## Surface-shaved proteins of Corynebacterium diphtheriae strain 1737 cells under high iron, iron restriction with ferric chloride, and iron restriction with human hemoglobin

Intact cells of toxigenic Corynebacterium diphtheriae strain 1737 were briefly treated with trypsin, and the released peptides were analysed to sample proteins exposed on the cell surface. Cells were grown in an iron-free defined medium with ample ferric chloride, or with iron restricted by the chelator EDDHA and supplied as either ferric chloride or human methemoglobin. When iron is scarce, the repressor DtxR releases iron- and heme-uptake genes from repression.

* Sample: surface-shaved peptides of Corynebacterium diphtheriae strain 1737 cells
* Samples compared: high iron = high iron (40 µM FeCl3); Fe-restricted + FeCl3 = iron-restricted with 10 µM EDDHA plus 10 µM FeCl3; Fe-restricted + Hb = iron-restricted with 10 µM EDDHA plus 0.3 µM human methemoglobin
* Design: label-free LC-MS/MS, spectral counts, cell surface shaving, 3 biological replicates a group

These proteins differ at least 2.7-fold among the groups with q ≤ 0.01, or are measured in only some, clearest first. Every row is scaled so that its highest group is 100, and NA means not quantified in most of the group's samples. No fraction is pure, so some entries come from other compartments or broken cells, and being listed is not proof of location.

* irp6A – Ferrisiderophore receptor Irp6A — high iron = 3, Fe-restricted + FeCl3 = 100, Fe-restricted + Hb = 72
* DIP1062 – Putative iron-siderophore uptake system exported solute-binding component — high iron = 12, Fe-restricted + FeCl3 = 100, Fe-restricted + Hb = 93
* DIP1660 – UPF0337 protein DIP1660 — high iron = 26, Fe-restricted + FeCl3 = 100, Fe-restricted + Hb = 74
* mihF – Integration host factor — high iron = 100, Fe-restricted + FeCl3 = 33, Fe-restricted + Hb = 40
* topA – DNA topoisomerase 1 — high iron = 100, Fe-restricted + FeCl3 = 46, Fe-restricted + Hb = 37

The siderophore receptor Irp6A and the siderophore-binding protein DIP1062 are both lowest in high iron, consistent with derepression of iron uptake under restriction. Integration host factor and DNA topoisomerase I, which peak in high iron, are cytoplasmic DNA-binding proteins, so their presence in surface digests probably reflects some cell lysis rather than true surface exposure.